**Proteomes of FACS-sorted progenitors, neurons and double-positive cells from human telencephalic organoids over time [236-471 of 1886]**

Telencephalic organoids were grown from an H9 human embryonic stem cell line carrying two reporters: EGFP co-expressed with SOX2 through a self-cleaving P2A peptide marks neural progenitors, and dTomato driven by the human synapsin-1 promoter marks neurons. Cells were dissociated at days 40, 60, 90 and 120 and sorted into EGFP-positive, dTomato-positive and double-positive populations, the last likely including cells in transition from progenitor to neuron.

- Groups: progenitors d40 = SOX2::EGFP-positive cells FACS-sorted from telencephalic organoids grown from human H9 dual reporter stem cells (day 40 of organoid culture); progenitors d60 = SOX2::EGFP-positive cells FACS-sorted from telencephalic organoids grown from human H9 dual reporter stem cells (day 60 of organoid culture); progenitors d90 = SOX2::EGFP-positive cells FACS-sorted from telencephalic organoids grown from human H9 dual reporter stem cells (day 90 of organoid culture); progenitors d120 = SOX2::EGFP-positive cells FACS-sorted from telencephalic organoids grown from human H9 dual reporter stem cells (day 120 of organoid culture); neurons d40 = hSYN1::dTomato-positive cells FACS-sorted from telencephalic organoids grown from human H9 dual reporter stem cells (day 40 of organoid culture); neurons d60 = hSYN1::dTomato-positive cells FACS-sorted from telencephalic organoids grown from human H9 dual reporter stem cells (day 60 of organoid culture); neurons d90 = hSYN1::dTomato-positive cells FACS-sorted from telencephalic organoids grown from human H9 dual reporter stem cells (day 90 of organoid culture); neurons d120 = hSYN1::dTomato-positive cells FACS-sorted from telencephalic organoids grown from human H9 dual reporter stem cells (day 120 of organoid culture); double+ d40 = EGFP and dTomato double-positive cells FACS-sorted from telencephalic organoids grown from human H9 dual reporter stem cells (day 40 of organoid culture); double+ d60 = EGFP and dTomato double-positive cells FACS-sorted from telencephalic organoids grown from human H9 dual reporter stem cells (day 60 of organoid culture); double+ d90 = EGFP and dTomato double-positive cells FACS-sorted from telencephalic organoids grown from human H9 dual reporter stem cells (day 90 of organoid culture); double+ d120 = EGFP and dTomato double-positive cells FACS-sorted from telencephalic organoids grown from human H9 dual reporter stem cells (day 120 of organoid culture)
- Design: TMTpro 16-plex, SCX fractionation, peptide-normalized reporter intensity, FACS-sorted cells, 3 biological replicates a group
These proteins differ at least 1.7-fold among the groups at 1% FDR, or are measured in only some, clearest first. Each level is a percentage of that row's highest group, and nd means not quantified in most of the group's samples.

symbol	accession	protein_name	progenitors d40	progenitors d60	progenitors d90	progenitors d120	neurons d40	neurons d60	neurons d90	neurons d120	double+ d40	double+ d60	double+ d90	double+ d120
KIF2C	Q99661	Kinesin-like protein KIF2C	92	75	84	100	30	28	26	31	44	51	59	55
SLC1A2	P43004	Excitatory amino acid transporter 2	21	39	56	85	79	71	59	69	58	71	71	100
PPFIA3	O75145	Liprin-alpha-3	38	42	43	38	100	92	81	73	73	59	46	43
ATP1A2	P50993	Sodium/potassium-transporting ATPase subunit alpha-2	37	58	80	73	31	28	29	38	30	43	90	100
ATL3	Q6DD88	Atlastin-3	40	76	88	100	31	35	43	57	34	61	82	90
DLGAP1	O14490	Disks large-associated protein 1	24	47	71	54	68	100	92	100	51	71	72	69
PGAP1	Q75T13	GPI inositol-deacylase	33	32	37	35	74	75	58	100	64	56	50	45
HMGA1	P17096	High mobility group protein HMG-I/HMG-Y	45	39	38	30	100	67	65	51	61	44	37	33
TRIO	O75962	Triple functional domain protein	35	41	49	55	89	78	86	100	75	66	61	68
WDHD1	O75717	WD repeat and HMG-box DNA-binding protein 1	94	100	95	94	36	37	35	34	47	59	60	63
HAUS4	Q9H6D7	HAUS augmin-like complex subunit 4	100	76	79	75	34	35	35	37	50	58	71	67
TAGLN3	Q9UI15	Transgelin-3	27	37	32	30	100	62	55	66	98	60	46	44
UCHL1	P09936	Ubiquitin carboxyl-terminal hydrolase isozyme L1	44	46	50	40	96	92	100	93	72	63	65	59
GPD1L	Q8N335	Glycerol-3-phosphate dehydrogenase 1-like protein	35	47	42	41	51	100	72	56	43	53	49	48
NHERF1	O14745	Na(+)/H(+) exchange regulatory cofactor NHE-RF1	82	61	68	81	35	31	37	46	45	46	69	100
SPART	Q8N0X7	Spartin	89	100	89	83	31	34	33	37	45	64	78	82
VIM	P08670	Vimentin	90	93	100	81	39	38	35	37	47	66	100	88
TLN1	Q9Y490	Talin-1	65	77	87	100	36	37	42	46	48	56	78	92
GDPD1	Q8N9F7	Lysophospholipase D GDPD1	44	50	45	40	100	84	67	62	84	65	51	46
KIF21B	O75037	Kinesin-like protein KIF21B	34	48	50	51	100	86	80	85	85	81	62	60
INCENP	Q9NQS7	Inner centromere protein	93	90	100	83	21	22	25	25	37	56	61	56
BSG	P35613	Basigin	100	71	98	79	35	33	41	51	43	50	71	80
CEP170	Q5SW79	Centrosomal protein of 170 kDa	38	43	49	54	86	82	92	100	75	68	64	63
SOX5	P35711	Transcription factor SOX-5	30	41	32	27	25	100	43	24	27	51	28	24
FHDC1	Q9C0D6	FH2 domain-containing protein 1	16	16	33	26	32	24	60	100	25	31	40	36
ARX	Q96QS3	Homeobox protein ARX	61	65	66	94	37	39	29	29	44	42	65	100
PAX6	P26367	Paired box protein Pax-6	64	100	81	79	51	35	30	36	55	52	51	57
SEPTIN3	Q9UH03	Neuronal-specific septin-3	39	52	60	62	100	99	93	98	82	77	82	87
RP2	O75695	Protein XRP2	89	94	86	87	45	41	40	47	64	68	92	100
AMER2	Q8N7J2	APC membrane recruitment protein 2	30	37	56	58	61	83	79	100	55	64	60	64
PITPNC1	Q9UKF7	Cytoplasmic phosphatidylinositol transfer protein 1	37	42	45	53	72	100	86	73	62	55	57	71
SOX3	P41225	Transcription factor SOX-3	97	100	46	32	28	27	24	24	34	45	36	30
MAPKAPK3	Q16644	MAP kinase-activated protein kinase 3	100	67	49	38	32	31	30	23	41	41	49	39
P4HA1	P13674	Prolyl 4-hydroxylase subunit alpha-1	100	79	96	76	36	27	35	50	55	47	61	56
SALL2	Q9Y467	Sal-like protein 2	87	100	64	67	42	33	31	34	49	51	62	65
SLC16A1	P53985	Monocarboxylate transporter 1	86	57	94	100	30	29	31	45	40	43	63	75
PSMG1	O95456	Proteasome assembly chaperone 1	100	55	46	45	35	31	30	30	40	37	44	44
NDRG4	Q9ULP0	Protein NDRG4	29	34	32	30	100	63	49	49	69	45	43	42
NCAPD3	P42695	Condensin-2 complex subunit D3	89	81	93	100	38	36	36	39	49	54	67	68
CORO1C	Q9ULV4	Coronin-1C	35	60	65	100	68	65	57	79	66	69	70	90
GDAP1L1	Q96MZ0	Ganglioside-induced differentiation-associated protein 1-like 1	34	35	36	39	100	91	84	69	79	64	55	52
PRKCE	Q02156	Protein kinase C epsilon type	29	29	33	34	61	100	78	75	41	48	38	38
NDRG1	Q92597	Protein NDRG1	31	37	61	48	40	89	100	71	36	45	43	40
AP3B2	Q13367	AP-3 complex subunit beta-2	39	38	43	45	94	90	94	100	74	58	69	66
HDGFL3	Q9Y3E1	Hepatoma-derived growth factor-related protein 3	39	44	48	50	85	81	100	95	55	49	53	63
KIFC1	Q9BW19	Kinesin-like protein KIFC1	88	92	96	100	37	35	33	32	43	58	73	68
KAZN	Q674X7	Kazrin	28	38	30	28	52	100	34	24	34	41	32	29
ELAPOR2	A8MWY0	Endosome/lysosome-associated apoptosis and autophagy regulator family member 2	39	42	36	36	100	63	41	38	71	49	36	36
SIAE	Q9HAT2	Sialate O-acetylesterase	47	39	53	56	42	33	48	59	36	44	92	100
VAT1L	Q9HCJ6	Synaptic vesicle membrane protein VAT-1 homolog-like	97	41	48	56	100	26	24	26	73	39	57	59
PCSK1N	Q9UHG2	ProSAAS	26	30	35	34	100	77	68	50	76	56	45	37
WASF2	Q9Y6W5	Actin-binding protein WASF2	35	54	72	100	24	33	34	51	32	45	59	86
CALD1	Q05682	Caldesmon	70	92	91	100	31	34	39	52	51	63	74	92
CDK6	Q00534	Cyclin-dependent kinase 6	37	35	53	100	32	30	29	35	35	31	52	71
PHGDH	O43175	D-3-phosphoglycerate dehydrogenase	95	100	85	84	41	45	39	39	66	74	74	77
CA2	P00918	Carbonic anhydrase 2	100	38	66	84	37	23	27	49	54	38	69	75
IQGAP1	P46940	Ras GTPase-activating-like protein IQGAP1	90	100	97	94	41	40	40	47	55	72	85	83
RFC4	P35249	Replication factor C subunit 4	100	87	80	76	39	39	40	40	49	54	58	59
SCG2	P13521	Secretogranin-2	24	24	29	25	100	51	45	33	73	34	43	32
MYO5A	Q9Y4I1	Unconventional myosin-Va	42	41	43	46	100	93	88	72	75	59	60	64
PTBP1	P26599	Polypyrimidine tract-binding protein 1	91	100	93	94	53	48	44	50	62	68	70	71
IQGAP2	Q13576	Ras GTPase-activating-like protein IQGAP2	61	100	89	83	33	33	40	48	44	67	97	97
KIF22	Q14807	Kinesin-like protein KIF22	100	66	78	93	19	20	21	20	36	40	49	51
CPLX2	Q6PUV4	Complexin-2	25	30	57	82	82	100	56	47	76	49	64	84
KIF15	Q9NS87	Kinesin-like protein KIF15	94	79	88	100	33	32	32	36	44	48	72	75
CRYL1	Q9Y2S2	Lambda-crystallin homolog	55	73	86	91	35	39	49	65	45	67	89	100
GAB1	Q13480	GRB2-associated-binding protein 1	52	70	81	100	39	38	34	43	51	53	76	91
RB1	P06400	Retinoblastoma-associated protein	100	88	85	97	39	40	38	41	51	55	65	68
DCX	O43602	Neuronal migration protein doublecortin	28	41	47	59	100	79	73	100	84	69	65	72
IQGAP3	Q86VI3	Ras GTPase-activating-like protein IQGAP3	100	83	80	85	41	31	31	22	40	46	62	51
ZHX2	Q9Y6X8	Zinc fingers and homeoboxes protein 2	49	48	73	100	38	35	43	68	36	41	57	86
ZHX1	Q9UKY1	Zinc fingers and homeoboxes protein 1	32	42	54	65	39	39	51	100	39	41	50	61
ARHGAP12	Q8IWW6	Rho GTPase-activating protein 12	76	68	68	85	68	48	32	42	70	62	75	100
MPDZ	O75970	Multiple PDZ domain protein	100	94	68	65	39	36	42	41	50	56	68	62
HSDL1	Q3SXM5	Inactive hydroxysteroid dehydrogenase-like protein 1	43	42	38	42	83	99	100	89	69	69	57	50
TAGLN2	P37802	Transgelin-2	44	100	97	77	25	31	43	52	29	52	95	61
TIAM2	Q8IVF5	Rho guanine nucleotide exchange factor TIAM2	26	31	38	35	27	42	100	99	32	50	52	39
LMNA	P02545	Prelamin-A/C	24	25	42	47	25	25	34	100	23	27	35	48
FTL	P02792	Ferritin light chain	31	47	58	70	35	32	63	85	37	53	86	100
ITGB8	P26012	Integrin beta-8	69	75	80	78	34	38	39	40	46	64	86	100
EBF3	Q9H4W6	Transcription factor COE3	14	11	12	14	100	16	13	16	70	15	16	14
CADPS	Q9ULU8	Calcium-dependent secretion activator 1	64	43	37	35	100	69	48	42	99	60	43	41
GLRX	P35754	Glutaredoxin-1	34	39	42	39	96	100	83	85	76	79	51	53
CYCS	P99999	Cytochrome c	36	37	33	37	58	100	82	68	50	55	40	43
MSI1	O43347	RNA-binding protein Musashi homolog 1	100	90	75	62	47	42	41	44	58	60	60	53
SLC2A1	P11166	Solute carrier family 2, facilitated glucose transporter member 1	100	28	53	42	21	21	21	25	25	23	30	27
DYNC1I1	O14576	Cytoplasmic dynein 1 intermediate chain 1	29	28	26	24	51	60	100	48	34	34	38	26
BRSK1	Q8TDC3	Serine/threonine-protein kinase BRSK1	33	35	45	50	100	79	86	100	77	68	73	61
MANEAL	Q5VSG8	Glycoprotein endo-alpha-1,2-mannosidase-like protein	34	44	54	64	97	100	95	86	89	87	70	65
VDAC3	Q9Y277	Non-selective voltage-gated ion channel VDAC3	46	50	48	51	65	83	87	100	57	64	64	65
LACTB2	Q53H82	Endoribonuclease LACTB2	91	100	88	71	44	42	36	42	65	72	80	74
RFC2	P35250	Replication factor C subunit 2	100	90	78	74	42	40	39	40	49	57	58	59
TRIP13	Q15645	Pachytene checkpoint protein 2 homolog	100	67	79	79	33	36	38	33	56	50	76	70
MTHFD1	P11586	C-1-tetrahydrofolate synthase, cytoplasmic	89	84	85	100	47	54	53	62	58	69	84	95
TYMS	P04818	Thymidylate synthase	100	72	74	86	39	34	32	37	45	51	57	57
DUT	P33316	Deoxyuridine 5'-triphosphate nucleotidohydrolase, mitochondrial	100	56	70	68	24	25	28	29	31	37	60	44
PRDM16	Q9HAZ2	Histone-lysine N-methyltransferase PRDM16	90	100	85	67	31	33	39	54	44	64	81	64
KIF20A	O95235	Kinesin-like protein KIF20A	100	96	78	98	24	29	32	31	44	57	74	60
TRIM3	O75382	Tripartite motif-containing protein 3	40	47	50	52	73	79	89	100	59	62	67	70
TUSC3	Q13454	Dolichyl-diphosphooligosaccharide--protein glycosyltransferase subunit TUSC3	52	42	38	35	73	100	68	49	62	58	37	36
TK1	P04183	Thymidine kinase, cytosolic	100	89	93	90	32	39	36	37	47	58	80	67
RUFY3	Q7L099	Protein RUFY3	41	46	50	57	100	86	86	83	92	73	70	75
MSN	P26038	Moesin	61	79	85	96	42	42	45	62	53	64	93	100
STK26	Q9P289	Serine/threonine-protein kinase 26	100	82	68	40	25	21	26	34	38	49	46	34
CENPF	P49454	Centromere protein F	89	98	92	100	37	39	34	35	48	60	73	67
SEPTIN9	Q9UHD8	Septin-9	98	100	100	95	47	41	41	48	63	68	95	96
MECP2	P51608	Methyl-CpG-binding protein 2	40	42	50	45	66	70	78	100	47	51	54	57
UBE2C	O00762	Ubiquitin-conjugating enzyme E2 C	72	100	69	90	25	23	22	19	35	45	49	48
ANP32E	Q9BTT0	Acidic leucine-rich nuclear phosphoprotein 32 family member E	100	87	92	80	40	43	50	39	59	63	82	68
RACGAP1	Q9H0H5	Rac GTPase-activating protein 1	83	100	88	96	33	34	34	38	42	61	66	62
DPYSL3	Q14195	Dihydropyrimidinase-related protein 3	35	37	48	70	87	62	71	100	64	54	68	90
MND1	Q9BWT6	Meiotic nuclear division protein 1 homolog	100	67	87	93	31	32	37	32	46	46	70	63
HMGCS1	Q01581	Hydroxymethylglutaryl-CoA synthase, cytoplasmic	87	83	58	40	87	100	63	32	92	78	58	46
CUX2	O14529	Homeobox protein cut-like 2	41	31	44	41	36	31	73	100	36	40	47	38
CRMP1	Q14194	Dihydropyrimidinase-related protein 1	40	44	46	52	100	89	83	97	75	63	66	73
ANXA6	P08133	Annexin A6	70	77	93	99	37	35	44	66	38	60	99	100
MOXD1	Q6UVY6	DBH-like monooxygenase protein 1	22	24	41	69	26	24	25	29	39	38	62	100
CNRIP1	Q96F85	CB1 cannabinoid receptor-interacting protein 1	22	55	72	88	84	80	72	100	48	62	68	100
IDS	P22304	Iduronate 2-sulfatase	34	33	43	45	67	67	95	100	56	54	67	76
ERI1	Q8IV48	3'-5' exoribonuclease 1	97	94	100	99	44	50	49	49	58	60	80	80
GINS1	Q14691	DNA replication complex GINS protein PSF1	100	72	60	50	18	26	25	21	32	44	51	34
STAT1	P42224	Signal transducer and activator of transcription 1-alpha/beta	75	80	85	100	42	41	42	47	54	64	78	98
BCL11B	Q9C0K0	B-cell lymphoma/leukemia 11B	24	29	30	30	47	100	51	38	55	63	34	32
FADS1	O60427	Acyl-CoA (8-3)-desaturase	100	73	60	53	74	56	51	41	87	71	56	46
SCG3	Q8WXD2	Secretogranin-3	28	50	47	47	94	100	84	57	100	84	56	54
SH3BGRL	O75368	Adapter SH3BGRL	100	91	87	88	52	45	45	57	67	70	97	98
DIAPH2	O60879	Protein diaphanous homolog 2	92	88	100	68	27	37	35	44	49	61	85	70
ITGA2	P17301	Integrin alpha-2	100	95	74	60	36	36	35	36	47	58	62	63
PIR	O00625	Pirin	45	59	78	76	28	34	36	43	35	46	100	83
NFIB	O00712	Nuclear factor 1 B-type	35	57	59	74	39	100	88	78	33	75	60	73
JAKMIP1	Q96N16	Janus kinase and microtubule-interacting protein 1	31	31	40	37	80	79	100	98	57	49	42	47
ATP1A3	P13637	Sodium/potassium-transporting ATPase subunit alpha-3	34	38	47	52	100	91	74	69	75	61	55	65
PDLIM3	Q53GG5	PDZ and LIM domain protein 3	60	100	78	66	49	33	31	38	54	69	78	63
NCAPH2	Q6IBW4	Condensin-2 complex subunit H2	80	88	89	100	32	29	31	31	40	47	63	59
DCLK2	Q8N568	Serine/threonine-protein kinase DCLK2	29	28	44	67	40	34	33	39	37	36	63	100
CRTAP	O75718	Cartilage-associated protein	100	69	75	81	38	33	38	62	58	53	66	57
ABRACL	Q9P1F3	Costars family protein ABRACL	20	45	37	31	67	100	67	57	61	79	39	36
SLC25A4	P12235	ADP/ATP translocase 1	33	44	44	46	92	100	81	96	61	66	51	53
KIF23	Q02241	Kinesin-like protein KIF23	93	100	71	77	34	31	32	29	48	57	66	55
RDX	P35241	Radixin	68	78	81	94	49	43	46	54	61	60	90	100
C2CD2L	O14523	Phospholipid transfer protein C2CD2L	38	42	42	44	82	100	98	81	70	69	62	58
TIMELESS	Q9UNS1	Protein timeless homolog	100	85	84	95	37	39	33	34	49	54	56	61
PRMT2	P55345	Protein arginine N-methyltransferase 2	43	35	49	52	80	64	73	100	71	56	67	73
COTL1	Q14019	Coactosin-like protein	54	41	52	44	80	69	100	98	60	55	66	54
DPY19L1	Q2PZI1	Protein C-mannosyl-transferase DPY19L1	35	49	48	44	36	56	88	100	40	75	52	44
HEBP2	Q9Y5Z4	Heme-binding protein 2	44	37	46	41	39	54	85	100	43	55	54	47
SRI	P30626	Sorcin	63	71	65	100	44	44	46	50	53	58	69	93
SOX4	Q06945	Transcription factor SOX-4	30	49	70	100	51	61	53	69	52	61	65	86
HMG20B	Q9P0W2	SWI/SNF-related matrix-associated actin-dependent regulator of chromatin subfamily E member 1-related	83	79	91	100	38	44	50	46	51	59	69	77
PLXNA2	O75051	Plexin-A2	34	42	43	39	39	51	81	100	42	55	49	44
DNM3	Q9UQ16	Dynamin-3	38	35	37	43	100	72	77	73	65	48	51	67
SLC25A22	Q9H936	Mitochondrial glutamate carrier 1	49	47	45	40	78	100	92	73	72	74	55	49
TSPAN6	O43657	Tetraspanin-6	36	44	53	49	39	22	24	42	57	47	85	100
TBC1D1	Q86TI0	TBC1 domain family member 1	70	100	61	51	28	34	27	28	37	66	51	42
CPNE2	Q96FN4	Copine-2	93	75	85	73	46	47	45	50	59	66	100	94
LZTFL1	Q9NQ48	Leucine zipper transcription factor-like protein 1	100	58	63	43	35	35	34	31	50	42	49	48
DNAJC6	O75061	Auxilin	41	42	44	39	100	81	88	80	72	58	55	47
CALB1	P05937	Calbindin	100	22	23	13	31	10	11	13	17	11	12	13
TP53I3	Q53FA7	Quinone oxidoreductase PIG3	57	58	70	85	48	41	42	60	61	57	81	100
L1CAM	P32004	Neural cell adhesion molecule L1	44	40	44	39	100	88	69	64	82	66	53	49
ITGA6	P23229	Integrin alpha-6	100	83	84	67	44	39	43	48	54	60	94	92
CMAS	Q8NFW8	N-acylneuraminate cytidylyltransferase	39	47	50	44	100	81	79	83	60	58	55	52
KHDRBS2	Q5VWX1	KH domain-containing, RNA-binding, signal transduction-associated protein 2	65	35	44	35	100	60	67	40	87	54	36	30
CASP6	P55212	Caspase-6	99	86	100	95	41	40	39	44	64	64	80	82
CACNB1	Q02641	Voltage-dependent L-type calcium channel subunit beta-1	37	39	41	39	83	94	100	77	80	85	55	47
CDCA7L	Q96GN5	Cell division cycle-associated 7-like protein	74	100	99	99	36	35	37	42	39	55	75	70
SCAPER	Q9BY12	S phase cyclin A-associated protein in the endoplasmic reticulum	39	46	51	53	100	80	79	72	73	59	57	53
ANXA11	P50995	Annexin A11	96	83	100	84	36	44	50	53	43	62	98	82
RFC3	P40938	Replication factor C subunit 3	100	77	70	67	36	35	36	39	42	47	54	50
ATXN7L3B	Q96GX2	Ataxin-7-like protein 3B	100	53	48	39	49	42	39	34	65	47	42	35
TPPP	O94811	Tubulin polymerization-promoting protein	36	47	51	54	100	79	68	74	68	58	60	61
FEZF2	Q8TBJ5	Fez family zinc finger protein 2	63	52	45	32	44	100	51	27	42	53	40	36
VWA5A	O00534	von Willebrand factor A domain-containing protein 5A	54	46	55	50	100	44	37	39	76	58	59	53
SEPTIN6	Q14141	Septin-6	38	38	48	45	100	54	63	68	73	51	58	54
DLG3	Q92796	Disks large homolog 3	45	46	50	50	100	86	79	76	86	67	55	55
TRIM25	Q14258	E3 ubiquitin/ISG15 ligase TRIM25	90	100	85	90	36	39	39	51	54	69	83	90
DNAJC9	Q8WXX5	DnaJ homolog subfamily C member 9	91	100	93	90	51	43	44	49	60	62	66	67
SRGAP1	Q7Z6B7	SLIT-ROBO Rho GTPase-activating protein 1	41	41	50	52	64	78	100	79	56	61	57	61
RFC1	P35251	Replication factor C subunit 1	100	96	87	86	43	50	46	47	49	63	65	68
TMEM63B	Q5T3F8	Mechanosensitive cation channel TMEM63B	43	44	48	50	94	95	100	81	77	68	62	59
ABAT	P80404	4-aminobutyrate aminotransferase, mitochondrial	63	72	72	83	61	54	45	42	64	72	89	100
MBNL1	Q9NR56	Muscleblind-like protein 1	62	93	87	100	29	35	49	66	33	53	76	94
ARL8A	Q96BM9	ADP-ribosylation factor-like protein 8A	46	51	56	60	74	96	100	98	64	73	77	78
PRDX1	Q06830	Peroxiredoxin-1	43	49	57	54	55	70	79	100	58	70	66	58
BAIAP2	Q9UQB8	BAR/IMD domain-containing adapter protein 2	72	62	50	41	72	100	67	53	87	81	52	46
FEN1	P39748	Flap endonuclease 1	83	100	81	81	56	44	42	42	66	61	56	56
TCEAL5	Q5H9L2	Transcription elongation factor A protein-like 5	40	18	35	25	33	46	100	65	19	27	44	35
INSM1	Q01101	Insulinoma-associated protein 1	31	53	70	100	46	36	48	64	45	47	58	67
LCOR	Q96JN0	Ligand-dependent corepressor	67	64	50	37	100	64	48	35	89	64	45	37
DDAH2	O95865	Putative hydrolase DDAH2	44	40	47	49	62	62	78	100	57	60	62	60
PCM1	Q15154	Pericentriolar material 1 protein	100	69	73	70	53	48	43	44	60	55	60	63
IGSF3	O75054	Immunoglobulin superfamily member 3	39	43	44	41	51	67	83	100	47	63	53	49
CLASP2	O75122	CLIP-associating protein 2	47	54	60	71	96	85	79	100	81	76	74	79
DVL2	O14641	Segment polarity protein dishevelled homolog DVL-2	100	81	96	95	53	39	49	64	73	70	86	100
WBP2	Q969T9	WW domain-binding protein 2	38	49	57	69	81	100	87	73	77	76	72	81
SSNA1	O43805	Microtubule nucleation factor SSNA1	100	83	76	74	44	47	50	40	58	57	73	63
IDI1	Q13907	Isopentenyl-diphosphate Delta-isomerase 1	93	100	68	52	73	66	49	34	81	69	57	46
RFC5	P40937	Replication factor C subunit 5	100	70	69	64	38	38	42	39	47	51	58	58
FDFT1	P37268	Squalene synthase	100	74	54	40	64	64	51	31	83	79	51	39
RAB13	P51153	Ras-related protein Rab-13	97	78	85	96	42	41	47	53	60	66	88	100
CHRAC1	Q9NRG0	Chromatin accessibility complex protein 1	100	83	72	73	40	39	41	41	51	57	57	52
ATAD2	Q6PL18	ATPase family AAA domain-containing protein 2	81	100	90	99	37	39	35	45	42	55	68	68
PLOD2	O00469	Procollagen-lysine,2-oxoglutarate 5-dioxygenase 2	100	59	92	70	46	34	39	49	48	47	62	55
DSN1	Q9H410	Kinetochore-associated protein DSN1 homolog	86	88	89	100	46	43	46	47	53	63	78	74
ZNF800	Q2TB10	Zinc finger protein 800	84	100	83	74	48	45	43	50	56	63	66	67
PRKX	P51817	cAMP-dependent protein kinase catalytic subunit PRKX	30	34	41	48	69	50	59	100	62	65	61	60
TDG	Q13569	G/T mismatch-specific thymine DNA glycosylase	50	47	46	44	100	92	83	58	99	69	54	49
EPB41L3	Q9Y2J2	Band 4.1-like protein 3	36	43	50	47	54	100	73	62	48	64	59	63
PRAG1	Q86YV5	Inactive tyrosine-protein kinase PRAG1	48	58	70	81	36	29	67	100	47	55	81	89
FNDC3A	Q9Y2H6	Fibronectin type-III domain-containing protein 3A	100	84	69	64	67	49	43	47	77	68	66	62
UQCC6	Q69YU5	Ubiquinol-cytochrome c reductase complex assembly factor 6	50	54	40	42	75	100	84	60	60	63	45	44
TOMM40L	Q969M1	Mitochondrial import receptor subunit TOM40B	37	45	45	45	66	97	100	80	53	59	59	55
CXXC5	Q7LFL8	CXXC-type zinc finger protein 5	60	51	82	100	73	31	29	47	57	36	60	74
CCDC8	Q9H0W5	Coiled-coil domain-containing protein 8	100	76	78	62	33	33	37	55	42	41	56	67
ENO2	P09104	Gamma-enolase	42	48	58	64	90	87	96	100	69	65	67	68
THBS1	P07996	Thrombospondin-1	19	22	28	31	18	25	45	100	20	35	31	45
DERA	Q9Y315	Deoxyribose-phosphate aldolase	100	81	75	82	50	53	43	55	71	71	72	74
DNMT3B	Q9UBC3	DNA (cytosine-5)-methyltransferase 3B	93	55	48	43	100	38	27	33	100	48	40	40
ACOT7	O00154	Cytosolic acyl coenzyme A thioester hydrolase	46	49	48	49	100	79	81	79	78	65	59	52
ZFPM2	Q8WW38	Zinc finger protein ZFPM2	33	38	30	25	53	100	30	23	70	51	28	20
SCD	O00767	Stearoyl-CoA desaturase	100	88	57	42	54	50	44	27	75	57	53	41
IGF2BP2	Q9Y6M1	Insulin-like growth factor 2 mRNA-binding protein 2	90	100	74	47	95	84	61	46	90	92	69	46
B4GALNT1	Q00973	Beta-1,4 N-acetylgalactosaminyltransferase 1	31	41	53	57	74	100	92	78	63	70	71	64
MAP6	Q96JE9	Microtubule-associated protein 6	37	36	37	31	100	46	42	43	67	41	36	32
POLD2	P49005	DNA polymerase delta subunit 2	100	97	92	87	45	49	43	40	51	64	68	70
DMTN	Q08495	Dematin	36	30	36	29	98	100	66	40	76	52	36	33
ERBIN	Q96RT1	Erbin	100	62	70	61	34	32	30	34	44	46	60	72
VDAC2	P45880	Non-selective voltage-gated ion channel VDAC2	46	56	54	57	79	99	96	100	66	74	69	71
GLTP	Q9NZD2	Glycolipid transfer protein	98	74	89	94	54	49	52	54	73	65	84	100
DCLK1	O15075	Serine/threonine-protein kinase DCLK1	34	45	60	70	100	73	75	71	84	58	78	91
SORL1	Q92673	Sortilin-related receptor	28	29	36	31	50	61	82	100	40	50	45	32
PSMC3IP	Q9P2W1	Homologous-pairing protein 2 homolog	88	86	100	94	36	33	34	34	46	50	70	65
CALB2	P22676	Calretinin	16	13	25	23	47	23	14	15	30	18	70	100
PPP1R17	O96001	Protein phosphatase 1 regulatory subunit 17	22	68	100	86	31	41	30	27	41	91	60	36
EPS15	P42566	Epidermal growth factor receptor substrate 15	93	84	100	89	42	45	48	53	57	65	89	88
CLVS1	Q8IUQ0	Clavesin-1	35	48	39	40	72	100	82	67	79	76	48	41